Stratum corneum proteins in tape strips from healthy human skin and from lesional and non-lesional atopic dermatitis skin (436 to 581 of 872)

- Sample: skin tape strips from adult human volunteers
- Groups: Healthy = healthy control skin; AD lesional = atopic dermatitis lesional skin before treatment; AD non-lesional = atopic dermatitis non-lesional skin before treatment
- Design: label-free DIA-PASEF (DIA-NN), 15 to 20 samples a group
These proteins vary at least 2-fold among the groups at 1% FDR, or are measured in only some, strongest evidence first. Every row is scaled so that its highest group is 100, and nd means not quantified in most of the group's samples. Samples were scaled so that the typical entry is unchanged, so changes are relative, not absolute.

- Small ribosomal subunit protein uS7 (RPS5) | Healthy = nd, AD lesional = 100, AD non-lesional = 27
- Lipolysis-stimulated lipoprotein receptor (LSR) | Healthy = 100, AD lesional = 31, AD non-lesional = 91
- Triosephosphate isomerase (TPI1) | Healthy = 18, AD lesional = 100, AD non-lesional = 52
- Small ribosomal subunit protein uS9 (RPS16) | Healthy = nd, AD lesional = 100, AD non-lesional = 37
- Interleukin-18 (IL18) | Healthy = 30, AD lesional = 100, AD non-lesional = 43
- Ceruloplasmin (CP) | Healthy = 20, AD lesional = 100, AD non-lesional = 68
- C-type lectin domain family 4 member K (CD207) | Healthy = 86, AD lesional = 28, AD non-lesional = 100
- Alpha-2-macroglobulin-like protein 1 (A2ML1) | Healthy = 100, AD lesional = 33, AD non-lesional = 87
- Tripartite motif-containing protein 29 (TRIM29) | Healthy = nd, AD lesional = 100, AD non-lesional = 30
- Short-chain dehydrogenase/reductase family 9C member 7 (SDR9C7) | Healthy = 99, AD lesional = 34, AD non-lesional = 100
- Large ribosomal subunit protein eL30 (RPL30) | Healthy = nd, AD lesional = 100, AD non-lesional = 31
- Plasma alpha-L-fucosidase (FUCA2) | Healthy = 100, AD lesional = 31, AD non-lesional = 67
- Dynamin-2 (DNM2) | Healthy = 29, AD lesional = 100, AD non-lesional = 46
- Thioredoxin (TXN) | Healthy = 90, AD lesional = 33, AD non-lesional = 100
- ATP-dependent RNA helicase DDX3X (DDX3X) | Healthy = nd, AD lesional = 100, AD non-lesional = 36
- Aminoacyl tRNA synthase complex-interacting multifunctional protein 2 (AIMP2) | Healthy = nd, AD lesional = 100, AD non-lesional = 34
- Cysteine-rich tail protein 1 (CYSRT1) | Healthy = 96, AD lesional = 31, AD non-lesional = 100
- Endonuclease/exonuclease/phosphatase family domain-containing protein 1 (EEPD1) | Healthy = 100, AD lesional = 24, AD non-lesional = 52
- Small ribosomal subunit protein eS7 (RPS7) | Healthy = nd, AD lesional = 100, AD non-lesional = 38
- Eukaryotic translation initiation factor 3 subunit F (EIF3F) | Healthy = nd, AD lesional = 100, AD non-lesional = 34
- Keratin, type II cuticular Hb5 (KRT85) | Healthy = 50, AD lesional = 20, AD non-lesional = 100
- Serpin B4 (SERPINB4) | Healthy = nd, AD lesional = 100, AD non-lesional = 30
- Polyadenylate-binding protein 2 (PABPN1) | Healthy = nd, AD lesional = 26, AD non-lesional = 100
- Cystatin-C (CST3) | Healthy = 34, AD lesional = 100, AD non-lesional = 85
- Protein-glutamine gamma-glutamyltransferase K (TGM1) | Healthy = 81, AD lesional = 37, AD non-lesional = 100
- Importin subunit beta-1 (KPNB1) | Healthy = nd, AD lesional = 100, AD non-lesional = 44
- ATP-dependent RNA helicase A (DHX9) | Healthy = nd, AD lesional = 100, AD non-lesional = 42
- Gasdermin-C (GSDMC) | Healthy = 28, AD lesional = 100, AD non-lesional = 60
- T-complex protein 1 subunit gamma (CCT3) | Healthy = 32, AD lesional = 100, AD non-lesional = 33
- von Willebrand factor A domain-containing protein 5A (VWA5A) | Healthy = 100, AD lesional = 40, AD non-lesional = 82
- Immunoglobulin kappa variable 3-20 (IGKV3-20) | Healthy = 21, AD lesional = 100, AD non-lesional = 52
- Small ribosomal subunit protein uS13 (RPS18) | Healthy = nd, AD lesional = 100, AD non-lesional = 30
- T-complex protein 1 subunit theta (CCT8) | Healthy = 29, AD lesional = 100, AD non-lesional = 42
- 26S proteasome non-ATPase regulatory subunit 14 (PSMD14) | Healthy = nd, AD lesional = 100, AD non-lesional = 36
- Large ribosomal subunit protein uL10 (RPLP0) | Healthy = nd, AD lesional = 100, AD non-lesional = 34
- Three prime repair exonuclease 2 (TREX2) | Healthy = 36, AD lesional = 100, AD non-lesional = 28
- Protein disulfide-isomerase A6 (PDIA6) | Healthy = nd, AD lesional = 100, AD non-lesional = 37
- Keratin, type I cuticular Ha1 (KRT31) | Healthy = 38, AD lesional = 23, AD non-lesional = 100
- Heterogeneous nuclear ribonucleoprotein U (HNRNPU) | Healthy = nd, AD lesional = 100, AD non-lesional = 35
- Mannose-1-phosphate guanylyltransferase catalytic subunit beta (GMPPB) | Healthy = nd, AD lesional = 100, AD non-lesional = 38
- Heterogeneous nuclear ribonucleoprotein Q (SYNCRIP) | Healthy = nd, AD lesional = 100, AD non-lesional = 34
- Protein SET (SET) | Healthy = 32, AD lesional = 100, AD non-lesional = 48
- V-type proton ATPase subunit G 1 (ATP6V1G1) | Healthy = nd, AD lesional = 100, AD non-lesional = 45
- Vinculin (VCL) | Healthy = 100, AD lesional = 39, AD non-lesional = 63
- Ras-related protein Rab-25 (RAB25) | Healthy = nd, AD lesional = 100, AD non-lesional = 35
- Glutathione S-transferase omega-1 (GSTO1) | Healthy = 32, AD lesional = 100, AD non-lesional = 66
- Fructose-1,6-bisphosphatase 1 (FBP1) | Healthy = 100, AD lesional = 28, AD non-lesional = 51
- Large ribosomal subunit protein eL8 (RPL7A) | Healthy = nd, AD lesional = 100, AD non-lesional = 34
- Septin-8 (SEPTIN8) | Healthy = nd, AD lesional = 100, AD non-lesional = 43
- Tumor protein D54 (TPD52L2) | Healthy = nd, AD lesional = 100, AD non-lesional = 35
- Alpha-mannosidase 2 (MAN2A1) | Healthy = 88, AD lesional = 37, AD non-lesional = 100
- Cytosolic phospholipase A2 beta (PLA2G4B) | Healthy = nd, AD lesional = 100, AD non-lesional = 31
- Immunoglobulin kappa variable 3-15 (IGKV3-15) | Healthy = 23, AD lesional = 100, AD non-lesional = 50
- Protein TFG (TFG) | Healthy = 34, AD lesional = 100, AD non-lesional = 47
- PI-PLC X domain-containing protein 1 (PLCXD1) | Healthy = 100, AD lesional = 32, AD non-lesional = 92
- Endoplasmic reticulum resident protein 29 (ERP29) | Healthy = nd, AD lesional = 100, AD non-lesional = 49
- Endoplasmic reticulum resident protein 44 (ERP44) | Healthy = 42, AD lesional = 100, AD non-lesional = 76
- Trifunctional purine biosynthetic protein adenosine-3 (GART) | Healthy = 100, AD lesional = 38, AD non-lesional = 70
- 26S proteasome non-ATPase regulatory subunit 11 (PSMD11) | Healthy = nd, AD lesional = 100, AD non-lesional = 45
- Fructose-bisphosphate aldolase A (ALDOA) | Healthy = 39, AD lesional = 100, AD non-lesional = 44
- Kallikrein-14 (KLK14) | Healthy = 100, AD lesional = 42, AD non-lesional = 92
- BPI fold-containing family A member 1 (BPIFA1) | Healthy = 60, AD lesional = 19, AD non-lesional = 100
- Ubiquitin-conjugating enzyme E2 D3 (UBE2D3) | Healthy = 33, AD lesional = 100, AD non-lesional = 42
- Protein FAM8A1 (FAM8A1) | Healthy = 100, AD lesional = 38, AD non-lesional = 80
- Sulfhydryl oxidase 1 (QSOX1) | Healthy = 100, AD lesional = 41, AD non-lesional = 91
- Small ribosomal subunit protein eS28 (RPS28) | Healthy = nd, AD lesional = 100, AD non-lesional = 27
- Kinesin-1 heavy chain (KIF5B) | Healthy = nd, AD lesional = 100, AD non-lesional = 45
- Large ribosomal subunit protein uL23 (RPL23A) | Healthy = nd, AD lesional = 100, AD non-lesional = 24
- GDP-L-fucose synthase (GFUS) | Healthy = nd, AD lesional = 100, AD non-lesional = 39
- Gasdermin-A (GSDMA) | Healthy = 100, AD lesional = 35, AD non-lesional = 62
- Mesencephalic astrocyte-derived neurotrophic factor (MANF) | Healthy = 100, AD lesional = 38, AD non-lesional = 73
- Interleukin-36 gamma (IL36G) | Healthy = 100, AD lesional = 36, AD non-lesional = 55
- S-methyl-5'-thioadenosine phosphorylase (MTAP) | Healthy = 100, AD lesional = 32, AD non-lesional = 73
- Melanotransferrin (MELTF) | Healthy = 83, AD lesional = 19, AD non-lesional = 100
- Mitogen-activated protein kinase 1 (MAPK1) | Healthy = 26, AD lesional = 100, AD non-lesional = 55
- Proteasome activator complex subunit 1 (PSME1) | Healthy = nd, AD lesional = 100, AD non-lesional = 40
- Large ribosomal subunit protein eL31 (RPL31) | Healthy = nd, AD lesional = 100, AD non-lesional = 30
- Protein farnesyltransferase subunit beta (FNTB) | Healthy = nd, AD lesional = 100, AD non-lesional = 26
- Protein NipSnap homolog 3A (NIPSNAP3A) | Healthy = 100, AD lesional = 36, AD non-lesional = 84
- Lysosome membrane protein 2 (SCARB2) | Healthy = 100, AD lesional = 37, AD non-lesional = 94
- Myosin regulatory light chain 12B (MYL12B/MYL12A) | Healthy = nd, AD lesional = 100, AD non-lesional = 34
- Large ribosomal subunit protein eL20 (RPL18A) | Healthy = nd, AD lesional = 100, AD non-lesional = 38
- Vitronectin (VTN) | Healthy = 23, AD lesional = 100, AD non-lesional = 64
- Tartrate-resistant acid phosphatase type 5 (ACP5) | Healthy = 100, AD lesional = 37, AD non-lesional = 61
- Ribosyldihydronicotinamide dehydrogenase [quinone] (NQO2) | Healthy = 100, AD lesional = 32, AD non-lesional = 40
- Carbonyl reductase [NADPH] 1 (CBR1) | Healthy = 30, AD lesional = 100, AD non-lesional = 53
- Fibrinogen beta chain (FGB) | Healthy = nd, AD lesional = 100, AD non-lesional = 45
- Tropomyosin alpha-1 chain (TPM1) | Healthy = 17, AD lesional = 100, AD non-lesional = 63
- Regulator of nonsense transcripts 2 (UPF2) | Healthy = 100, AD lesional = 30, AD non-lesional = 89
- Methylmalonyl-CoA epimerase, mitochondrial (MCEE) | Healthy = 100, AD lesional = 32, AD non-lesional = 56
- Toll-interacting protein (TOLLIP) | Healthy = 100, AD lesional = 40, AD non-lesional = 82
- Small ribosomal subunit protein eS1 (RPS3A) | Healthy = nd, AD lesional = 100, AD non-lesional = 33
- Uridylate-specific endoribonuclease (ENDOU) | Healthy = nd, AD lesional = 100, AD non-lesional = 40
- Tapasin (TAPBP) | Healthy = 33, AD lesional = 100, AD non-lesional = 65
- Leucyl-cystinyl aminopeptidase (LNPEP) | Healthy = 100, AD lesional = 41, AD non-lesional = 75
- Carbonic anhydrase 2 (CA2) | Healthy = nd, AD lesional = 100, AD non-lesional = 39
- Scavenger receptor cysteine-rich domain-containing protein DMBT1 (DMBT1) | Healthy = 67, AD lesional = 18, AD non-lesional = 100
- Large ribosomal subunit protein uL13 (RPL13A) | Healthy = nd, AD lesional = 100, AD non-lesional = 37
- 1-phosphatidylinositol 4,5-bisphosphate phosphodiesterase delta-3 (PLCD3) | Healthy = 100, AD lesional = 30, AD non-lesional = 60
- Host cell factor 1 (HCFC1) | Healthy = 100, AD lesional = 34, AD non-lesional = 51
- Keratin, type II cuticular Hb4 (KRT84) | Healthy = 70, AD lesional = 23, AD non-lesional = 100
- Glutathione S-transferase LANCL1 (LANCL1) | Healthy = 33, AD lesional = 100, AD non-lesional = 56
- Guanine nucleotide-binding protein subunit alpha-15 (GNA15) | Healthy = 80, AD lesional = 39, AD non-lesional = 100
- Lysophospholipase D GDPD3 (GDPD3) | Healthy = 100, AD lesional = 37, AD non-lesional = 71
- Eukaryotic translation initiation factor 3 subunit C-like protein (EIF3CL/EIF3C) | Healthy = nd, AD lesional = 100, AD non-lesional = 39
- Tubulin beta-6 chain (TUBB6) | Healthy = nd, AD lesional = 100, AD non-lesional = 39
- Protein DEK (DEK) | Healthy = nd, AD lesional = 36, AD non-lesional = 100
- UV excision repair protein RAD23 homolog B (RAD23B) | Healthy = nd, AD lesional = 100, AD non-lesional = 44
- Rho guanine nucleotide exchange factor 10-like protein (ARHGEF10L) | Healthy = 43, AD lesional = 100, AD non-lesional = 57
- Tubulin alpha-4A chain (TUBA4A) | Healthy = nd, AD lesional = 100, AD non-lesional = 33
- NPC intracellular cholesterol transporter 2 (NPC2) | Healthy = 100, AD lesional = 37, AD non-lesional = 66
- Ribokinase (RBKS) | Healthy = 100, AD lesional = 35, AD non-lesional = 72
- Biotinidase (BTD) | Healthy = 99, AD lesional = 32, AD non-lesional = 100
- Large ribosomal subunit protein eL15 (RPL15) | Healthy = nd, AD lesional = 100, AD non-lesional = 36
- Neutrophil gelatinase-associated lipocalin (LCN2) | Healthy = 34, AD lesional = 93, AD non-lesional = 100
- Adenylate kinase isoenzyme 1 (AK1) | Healthy = 37, AD lesional = 100, AD non-lesional = 69
- Protein ABHD12B (ABHD12B) | Healthy = 100, AD lesional = 27, AD non-lesional = 88
- Protein HTATIP2 (HTATIP2) | Healthy = 41, AD lesional = 100, AD non-lesional = 59
- Galactocerebrosidase (GALC) | Healthy = 84, AD lesional = 30, AD non-lesional = 100
- Plectin (PLEC) | Healthy = 39, AD lesional = 100, AD non-lesional = 39
- Mucin-like protein 1 (MUCL1) | Healthy = 50, AD lesional = 17, AD non-lesional = 100
- Keratin, type I cuticular Ha3-II (KRT33B) | Healthy = 55, AD lesional = 29, AD non-lesional = 100
- NADP-dependent malic enzyme (ME1) | Healthy = 100, AD lesional = 40, AD non-lesional = 57
- Ankyrin repeat domain-containing protein 22 (ANKRD22) | Healthy = 30, AD lesional = 100, AD non-lesional = 58
- Omega-amidase NIT2 (NIT2) | Healthy = 36, AD lesional = 100, AD non-lesional = 51
- Polymeric immunoglobulin receptor (PIGR) | Healthy = 81, AD lesional = 30, AD non-lesional = 100
- Cell cycle and apoptosis regulator protein 2 (CCAR2) | Healthy = 39, AD lesional = 100, AD non-lesional = 82
- Four and a half LIM domains protein 1 (FHL1) | Healthy = nd, AD lesional = 22, AD non-lesional = 100
- Extracellular glycoprotein lacritin (LACRT) | Healthy = 57, AD lesional = 23, AD non-lesional = 100
- Ras-related C3 botulinum toxin substrate 1 (RAC1) | Healthy = 44, AD lesional = 100, AD non-lesional = 61
- Large ribosomal subunit protein eL14 (RPL14) | Healthy = nd, AD lesional = 100, AD non-lesional = 40
- Methylthioribulose-1-phosphate dehydratase (APIP) | Healthy = 90, AD lesional = 43, AD non-lesional = 100
- SPRY domain-containing protein 3 (SPRYD3) | Healthy = 100, AD lesional = 39, AD non-lesional = nd
- Desmoglein-3 (DSG3) | Healthy = nd, AD lesional = 100, AD non-lesional = 33
- Spermidine synthase (SRM) | Healthy = nd, AD lesional = 100, AD non-lesional = 40
- Nurim (NRM) | Healthy = 88, AD lesional = 41, AD non-lesional = 100
- Supervillin (SVIL) | Healthy = 100, AD lesional = 41, AD non-lesional = 54
- Ubiquitin-conjugating enzyme E2 N (UBE2N) | Healthy = nd, AD lesional = 100, AD non-lesional = 40
- T-complex protein 1 subunit alpha (TCP1) | Healthy = 28, AD lesional = 100, AD non-lesional = 48
- CD44 antigen (CD44) | Healthy = 33, AD lesional = 100, AD non-lesional = 78
- Phosphorylase b kinase gamma catalytic chain, liver/testis isoform (PHKG2) | Healthy = 100, AD lesional = 36, AD non-lesional = 57
- Lysosomal acid lipase/cholesteryl ester hydrolase (LIPA) | Healthy = 100, AD lesional = 35, AD non-lesional = 54
- Proteasome subunit beta type-8 (PSMB8) | Healthy = 96, AD lesional = 48, AD non-lesional = 100
- Tubulin beta-2A chain (TUBB2A) | Healthy = nd, AD lesional = 100, AD non-lesional = 37
- Large ribosomal subunit protein eL36 (RPL36) | Healthy = nd, AD lesional = 100, AD non-lesional = 36
- WD repeat-containing protein 75 (WDR75) | Healthy = 100, AD lesional = 27, AD non-lesional = nd